# Proteome of human MDA-MB-231 breast cancer cells over a time course of USP9X inhibition

MDA-MB-231 triple-negative breast cancer cells were treated with the USP9X inhibitor WEHI-092 at 10 µM or with DMSO for 30 min, 6 h or 24 h, and whole-cell proteomes were measured. USP9X is a deubiquitinase that removes ubiquitin from its substrates and so protects many of them from proteasomal degradation. Its inhibition is expected to lower the levels of proteins that depend on it.

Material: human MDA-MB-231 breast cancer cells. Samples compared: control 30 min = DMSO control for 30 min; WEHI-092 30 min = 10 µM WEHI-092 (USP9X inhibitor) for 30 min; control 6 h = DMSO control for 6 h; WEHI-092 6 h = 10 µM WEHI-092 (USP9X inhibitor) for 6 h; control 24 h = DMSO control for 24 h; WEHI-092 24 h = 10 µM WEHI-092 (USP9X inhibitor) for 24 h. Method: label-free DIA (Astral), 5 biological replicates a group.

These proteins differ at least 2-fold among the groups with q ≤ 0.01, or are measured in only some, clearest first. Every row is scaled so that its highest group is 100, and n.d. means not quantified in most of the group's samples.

gene	protein_id	name	control 30 min	WEHI-092 30 min	control 6 h	WEHI-092 6 h	control 24 h	WEHI-092 24 h
MLPH	Q9BV36	Melanophilin	77	66	100	27	86	33
TTC31	Q49AM3	Tetratricopeptide repeat protein 31	76	79	100	21	61	20
AVEN	Q9NQS1	Cell death regulator Aven	76	71	100	46	92	29
CEP55	Q53EZ4	Centrosomal protein of 55 kDa	94	80	98	39	100	37
H1-4	P10412	Histone H1.4	20	25	60	54	100	96
CFAP97	Q9P2B7	Cilia- and flagella-associated protein 97	84	66	100	31	85	41
MX1	P20591	Interferon-induced GTP-binding protein Mx1	100	94	95	72	96	17
ABHD14A	Q9BUJ0	Protein ABHD14A	92	96	100	48	55	20
PJA1	Q8NG27	E3 ubiquitin-protein ligase Praja-1	70	67	90	35	100	39
ACBD6	Q9BR61	Acyl-CoA-binding domain-containing protein 6	100	93	94	56	86	49
RPAP2	Q8IXW5	Putative RNA polymerase II subunit B1 CTD phosphatase RPAP2	96	98	100	47	94	42
PCLAF	Q15004	PCNA-associated factor	48	66	100	43	53	24
SYDE1	Q6ZW31	Rho GTPase-activating protein SYDE1	73	73	100	31	85	33
HECTD1	Q9ULT8	E3 ubiquitin-protein ligase HECTD1	96	97	98	63	100	38
FNBP1L	Q5T0N5	Formin-binding protein 1-like	76	100	12	18	80	13
PSRC1	Q6PGN9	Proline/serine-rich coiled-coil protein 1	55	59	83	30	100	57
TXNIP	Q9H3M7	Thioredoxin-interacting protein	27	22	100	91	37	22
SERPINE1	P05121	Plasminogen activator inhibitor 1	46	41	72	100	27	46
NEDD8	Q15843	Ubiquitin-like protein NEDD8	41	38	95	76	100	56
NAV2	Q8IVL1	Neuron navigator 2	60	41	76	18	100	58
TOMM7	Q9P0U1	Mitochondrial import receptor subunit TOM7 homolog	79	100	40	77	21	37
ID1	P41134	DNA-binding protein inhibitor ID-1	43	40	51	43	100	39
FMOD	Q06828	Fibromodulin	70	100	53	54	26	27
RBBP8	Q99708	DNA endonuclease RBBP8	80	87	100	58	70	34
OLFML2A	Q68BL7	Olfactomedin-like protein 2A	90	85	100	64	67	27
ICOSLG	O75144	ICOS ligand	86	99	100	62	64	31
CYP1B1	Q16678	Cytochrome P450 1B1	100	98	88	40	100	n.d.
APBB1	O00213	Amyloid beta precursor protein binding family B member 1	76	85	100	44	95	42
FBLN1	P23142	Fibulin-1	75	100	68	77	37	31
AMY1B/AMY1C/AMY1A/…	P0DTE7	Alpha-amylase 1B	59	100	43	47	31	33
TNFSF10	P50591	Tumor necrosis factor ligand superfamily member 10	93	100	80	53	76	31
HNRNPCL1/HNRNPCL3/HNRNPCL4	O60812	Heterogeneous nuclear ribonucleoprotein C-like 1	18	24	24	40	70	100
NEDD9	Q14511	Enhancer of filamentation 1	88	91	97	37	100	49
MARCHF7	Q9H992	E3 ubiquitin-protein ligase MARCHF7	66	59	100	46	89	49
TCHP	Q9BT92	Trichoplein keratin filament-binding protein	80	81	96	44	100	41
RPL29	P47914	Large ribosomal subunit protein eL29	34	46	77	95	94	100
BCL3	P20749	B-cell lymphoma 3 protein	89	93	63	45	100	51
APOE	P02649	Apolipoprotein E	70	80	77	100	39	31
HYLS1	Q96M11	Centriolar and ciliogenesis-associated protein HYLS1	87	36	75	28	100	51
TAF7	Q15545	Transcription initiation factor TFIID subunit 7	79	68	92	41	100	78
EIF4EBP1	Q13541	Eukaryotic translation initiation factor 4E-binding protein 1	26	24	51	31	63	100
EIF1	P41567	Eukaryotic translation initiation factor 1	100	62	97	66	50	36
HACD2	Q6Y1H2	Very-long-chain (3R)-3-hydroxyacyl-CoA dehydratase 2	42	38	54	55	96	100
CDT1	Q9H211	DNA replication factor Cdt1	32	57	100	44	71	93
CD274	Q9NZQ7	Programmed cell death 1 ligand 1	33	30	51	58	43	100
ABLIM3	O94929	Actin-binding LIM protein 3	90	95	100	49	92	52
GLRX	P35754	Glutaredoxin-1	35	48	46	68	75	100
MPG	P29372	DNA-3-methyladenine glycosylase	100	85	79	67	80	49
SAA1	P0DJI8	Serum amyloid A-1 protein	72	100	93	69	60	30
PCSK9	Q8NBP7	Proprotein convertase subtilisin/kexin type 9	100	93	73	58	86	45
MAP9	Q49MG5	Microtubule-associated protein 9	77	71	73	44	100	65
FBXO5	Q9UKT4	F-box only protein 5	82	76	100	58	67	37
CCDC61	Q9Y6R9	Centrosomal protein CCDC61	86	100	77	46	84	47
OTUB2	Q96DC9	Ubiquitin thioesterase OTUB2	100	97	80	72	89	41
TNFRSF12A	Q9NP84	Tumor necrosis factor receptor superfamily member 12A	64	69	100	82	43	36
PLK1	P53350	Serine/threonine-protein kinase PLK1	33	32	59	33	100	48
TCF25	Q9BQ70	Ribosome quality control complex subunit TCF25	98	100	99	70	91	46
TPGS1	Q6ZTW0	Tubulin polyglutamylase complex subunit 1	100	85	94	61	64	37
ETS1	P14921	Protein C-ets-1	63	63	100	72	46	73
OIP5	O43482	Protein Mis18-beta	57	48	80	42	100	58
FZD7	O75084	Frizzled-7	99	100	76	73	94	40
ELP6	Q0PNE2	Elongator complex protein 6	89	100	80	69	59	30
FAIM	Q9NVQ4	Fas apoptotic inhibitory molecule 1	98	100	94	72	91	38
CCN2	P29279	CCN family member 2	49	48	67	79	63	100
CSF1	P09603	Macrophage colony-stimulating factor 1	77	80	57	49	100	45
PCBP3	P57721	Poly(rC)-binding protein 3	48	48	74	58	100	81
DDA1	Q9BW61	DET1- and DDB1-associated protein 1	53	43	40	70	94	100
ZFAND6	Q6FIF0	AN1-type zinc finger protein 6	61	46	49	56	88	100
HMGN3	Q15651	High mobility group nucleosome-binding domain-containing protein 3	35	85	90	68	100	96
SECTM1	Q8WVN6	Secreted and transmembrane protein 1	86	95	77	62	100	29
CP	P00450	Ceruloplasmin	60	100	48	89	40	45
FADS1	O60427	Acyl-CoA (8-3)-desaturase	95	85	100	73	69	47
DHX35	Q9H5Z1	Probable ATP-dependent RNA helicase DHX35	39	38	45	100	38	49
CUL7	Q14999	Cullin-7	100	99	87	79	81	40
ENTR1	Q96C92	Endosome-associated-trafficking regulator 1	81	99	100	55	79	48
PODXL	O00592	Podocalyxin	39	39	58	67	81	100
PTTG1	O95997	Securin	39	34	97	52	100	67
FAM20C	Q8IXL6	Extracellular serine/threonine protein kinase FAM20C	88	92	87	28	100	35
CNTRL	Q7Z7A1	Centriolin	86	100	90	42	73	33
PRRC2B	Q5JSZ5	Protein PRRC2B	100	86	78	38	50	29
THBS4	P35443	Thrombospondin-4	62	100	53	64	33	57
TMEM126B	Q8IUX1	Complex I assembly factor TMEM126B, mitochondrial	42	44	64	65	100	95
ZMYM6	O95789	Zinc finger MYM-type protein 6	49	n.d.	37	56	100	91
COL11A1	P12107	Collagen alpha-1(XI) chain	54	100	n.d.	71	n.d.	32
DTX3L	Q8TDB6	E3 ubiquitin-protein ligase DTX3L	85	65	100	39	81	51
FLYWCH1	Q4VC44	FLYWCH-type zinc finger-containing protein 1	49	42	68	61	91	100
C4A	P0C0L4	Complement C4-A	71	100	65	91	48	52
NUCKS1	Q9H1E3	Nuclear ubiquitous casein and cyclin-dependent kinase substrate 1	49	52	62	59	100	72
SH2D5	Q6ZV89	SH2 domain-containing protein 5	34	31	64	41	70	100
ARHGEF10L	Q9HCE6	Rho guanine nucleotide exchange factor 10-like protein	84	99	100	n.d.	71	50
TMEM92	Q6UXU6	Transmembrane protein 92	44	49	51	76	65	100
IGSF8	Q969P0	Immunoglobulin superfamily member 8	51	52	48	67	64	100
CEP164	Q9UPV0	Centrosomal protein of 164 kDa	68	60	100	38	77	68
DDIT4	Q9NX09	DNA damage-inducible transcript 4 protein	53	37	53	49	100	99
MEF2A	Q02078	Myocyte-specific enhancer factor 2A	42	66	100	63	83	70
POSTN	Q15063	Periostin	76	100	65	82	50	41
CCDC190	Q86UF4	Coiled-coil domain-containing protein 190	80	77	100	n.d.	46	56
HERPUD1	Q15011	Homocysteine-responsive endoplasmic reticulum-resident ubiquitin-like domain member 1 protein	42	46	31	34	50	100
RNFT1	Q5M7Z0	E3 ubiquitin-protein ligase RNFT1	31	39	50	32	66	100
TNK1	Q13470	Non-receptor tyrosine-protein kinase TNK1	100	97	88	66	86	47
PKN3	Q6P5Z2	Serine/threonine-protein kinase N3	81	64	100	50	78	34
AMD1	P17707	S-adenosylmethionine decarboxylase proenzyme	68	56	100	91	45	36
C1orf52	Q8N6N3	UPF0690 protein C1orf52	41	32	69	46	86	100
SPINT2	O43291	Kunitz-type protease inhibitor 2	100	92	74	72	78	45
MICB	Q29980	MHC class I polypeptide-related sequence B	48	66	52	94	56	100
OGN	P20774	Mimecan	83	100	63	70	44	36
SMYD4	Q8IYR2	Protein-lysine N-methyltransferase SMYD4	100	72	76	81	57	37
DDR1	Q08345	Epithelial discoidin domain-containing receptor 1	83	100	69	68	82	47
IRF9	Q00978	Interferon regulatory factor 9	90	100	92	54	82	46
GPRASP2	Q96D09	G-protein coupled receptor-associated sorting protein 2	78	93	100	59	98	38
CCDC149	Q6ZUS6	Coiled-coil domain-containing protein 149	100	88	92	57	69	43
RNF135	Q8IUD6	E3 ubiquitin-protein ligase RNF135	100	94	100	58	87	46
RAD51	Q06609	DNA repair protein RAD51 homolog 1	74	64	100	49	77	53
TMEM165	Q9HC07	Putative divalent cation/proton antiporter TMEM165	46	57	67	61	82	100
CEP112	Q8N8E3	Centrosomal protein of 112 kDa	76	79	100	48	92	50
ETFRF1	Q6IPR1	Electron transfer flavoprotein regulatory factor 1	82	72	100	78	54	39
BOD1	Q96IK1	Biorientation of chromosomes in cell division protein 1	73	86	100	55	55	41
RNF34	Q969K3	E3 ubiquitin-protein ligase RNF34	85	69	100	48	79	47
TNS4	Q8IZW8	Tensin-4	86	78	100	71	66	43
JUNB	P17275	Transcription factor JunB	52	49	67	100	42	57
XAGE1A	Q9HD64	X antigen family member 1	61	47	97	72	68	100
LGALS12	Q96DT0	Galectin-12	84	69	49	46	100	52
SLC30A5	Q8TAD4	Proton-coupled zinc antiporter SLC30A5	52	43	41	66	81	100
TGFB1I1	O43294	Transforming growth factor beta-1-induced transcript 1 protein	93	100	97	80	82	45
MRFAP1	Q9Y605	MORF4 family-associated protein 1	75	64	100	68	60	42
SSBP3	Q9BWW4	Single-stranded DNA-binding protein 3	97	83	100	49	60	41
LAPTM5	Q13571	Lysosomal-associated transmembrane protein 5	38	46	58	61	100	41
JMJD8	Q96S16	JmjC domain-containing protein 8	90	100	75	67	65	42
YRDC	Q86U90	Threonylcarbamoyl-AMP synthase	42	40	51	65	63	100
CLEC3B	P05452	Tetranectin	71	100	51	73	40	55
SERPINF1	P36955	Pigment epithelium-derived factor	70	100	52	99	44	47
MMP24OS	A0A0U1RRL7	Protein MMP24OS	36	46	46	51	83	100
ADAMTS15	Q8TE58	A disintegrin and metalloproteinase with thrombospondin motifs 15	79	77	57	45	100	62
TADA3	O75528	Transcriptional adapter 3	83	66	100	55	75	39
FUS	P35637	RNA-binding protein FUS	51	40	38	69	80	100
IFT46	Q9NQC8	Intraflagellar transport protein 46 homolog	85	82	100	67	64	50
RNF40	O75150	E3 ubiquitin-protein ligase BRE1B	46	50	49	55	68	100
MARCKS	P29966	Myristoylated alanine-rich C-kinase substrate	49	59	72	71	100	93
SCAMP1	O15126	Secretory carrier-associated membrane protein 1	57	39	71	96	82	100
SSX2IP	Q9Y2D8	Afadin- and alpha-actinin-binding protein	100	93	99	43	73	46
CCDC97	Q96F63	Coiled-coil domain-containing protein 97	100	100	97	64	74	45
RNF8	O76064	E3 ubiquitin-protein ligase RNF8	45	64	96	97	100	87
TTC8	Q8TAM2	Tetratricopeptide repeat protein 8	62	66	100	42	67	56
AFAP1L1	Q8TED9	Actin filament-associated protein 1-like 1	78	67	90	51	100	43
PEX16	Q9Y5Y5	Peroxisomal membrane protein PEX16	42	57	64	54	83	100
UFM1	P61960	Ubiquitin-fold modifier 1	42	50	69	66	70	100
FHIP2B	Q86V87	FHF complex subunit HOOK-interacting protein 2B	84	81	100	62	61	45
PKP3	Q9Y446	Plakophilin-3	100	97	96	80	87	46
MERTK	Q12866	Tyrosine-protein kinase Mer	45	69	62	63	66	100
PLEKHS1	Q5SXH7	Pleckstrin homology domain-containing family S member 1	75	94	100	61	71	41
SGCB	Q16585	Beta-sarcoglycan	71	86	100	65	82	44
APOBEC3C	Q9NRW3	DNA dC->dU-editing enzyme APOBEC-3C	94	93	100	74	85	48
JTB	O76095	Protein JTB	46	42	77	58	82	100
CCDC8	Q9H0W5	Coiled-coil domain-containing protein 8	56	77	87	41	100	93
FZD1	Q9UP38	Frizzled-1	97	100	97	80	79	44
BMP4	P12644	Bone morphogenetic protein 4	100	90	74	50	76	78
KCTD2	Q14681	BTB/POZ domain-containing protein KCTD2	64	n.d.	100	41	80	57
SLC39A9	Q9NUM3	Zinc transporter ZIP9	81	100	90	44	42	52
PNPLA2	Q96AD5	Patatin-like phospholipase domain-containing protein 2	83	77	49	63	78	100
GYG1	P46976	Glycogenin-1	91	85	100	90	64	48
CCDC14	Q49A88	Coiled-coil domain-containing protein 14	77	71	100	n.d.	83	48
CDC23	Q9UJX2	Cell division cycle protein 23 homolog	100	83	75	100	66	50
MT2A	P02795	Metallothionein-2	45	50	55	75	70	100
DPH6	Q7L8W6	Diphthine--ammonia ligase	100	85	57	48	64	44
PPP1R3E	Q9H7J1	Protein phosphatase 1 regulatory subunit 3E	n.d.	47	52	74	100	75
SLC6A6	P31641	Sodium- and chloride-dependent taurine transporter	100	97	85	90	78	47
STC1	P52823	Stanniocalcin-1	49	71	41	54	45	100
ADAM19	Q9H013	Disintegrin and metalloproteinase domain-containing protein 19	68	90	100	67	74	42
RAB5IF	Q9BUV8	GEL complex subunit OPTI	48	69	68	64	85	100
CEBPB	P17676	CCAAT/enhancer-binding protein beta	50	52	61	47	80	100
ETV1	P50549	ETS translocation variant 1	71	64	46	49	100	71
TPMT	P51580	Thiopurine S-methyltransferase	48	60	48	59	59	100
GABARAP	O95166	Gamma-aminobutyric acid receptor-associated protein	87	100	73	74	43	45
CERCAM	Q5T4B2	Inactive glycosyltransferase 25 family member 3	98	87	100	92	59	43
GNG11	P61952	Guanine nucleotide-binding protein G(I)/G(S)/G(O) subunit gamma-11	78	93	100	71	81	48
COL2A1	P02458	Collagen alpha-1(II) chain	83	100	56	73	56	50
NKAP	Q8N5F7	NF-kappa-B-activating protein	48	48	71	59	100	86
MAPK6	Q16659	Mitogen-activated protein kinase 6	58	82	72	100	78	45
COL1A2	P08123	Collagen alpha-2(I) chain	78	100	57	75	48	52
SELENOS	Q9BQE4	Selenoprotein S	45	52	72	82	78	100
CHMP3	Q9Y3E7	Charged multivesicular body protein 3	100	79	82	84	84	46
SHQ1	Q6PI26	Protein SHQ1 homolog	68	60	100	74	61	48
MMGT1	Q8N4V1	ER membrane protein complex subunit 5	47	57	100	91	61	83
ANGPTL3	Q9Y5C1	Angiopoietin-related protein 3	79	100	86	72	45	45
ARHGAP24	Q8N264	Rho GTPase-activating protein 24	88	100	90	64	79	49
YBX3	P16989	Y-box-binding protein 3	61	48	75	55	68	100
CARD6	Q9BX69	Caspase recruitment domain-containing protein 6	97	100	93	60	80	46
BAIAP2	Q9UQB8	BAR/IMD domain-containing adapter protein 2	81	96	100	80	67	48
COL1A1	P02452	Collagen alpha-1(I) chain	67	100	48	52	49	48
MECOM	Q03112	Histone-lysine N-methyltransferase MECOM	50	63	100	80	49	94
HMGN2	P05204	Non-histone chromosomal protein HMG-17	100	89	66	76	50	57
MALSU1	Q96EH3	Mitochondrial assembly of ribosomal large subunit protein 1	50	52	57	52	63	100

CEP55, PJA1, HECTD1, AVEN, MLPH and TTC31 are lower after 6 h and 24 h of WEHI-092 than in the matched controls. These proteins include E3 ligases and a centrosomal protein, consistent with USP9X acting on mitotic and ubiquitin-system regulators. MX1 falls slightly at 6 h and most strongly at 24 h, and proteins such as TXNIP vary between the control time points, so each treatment should be read against its own control.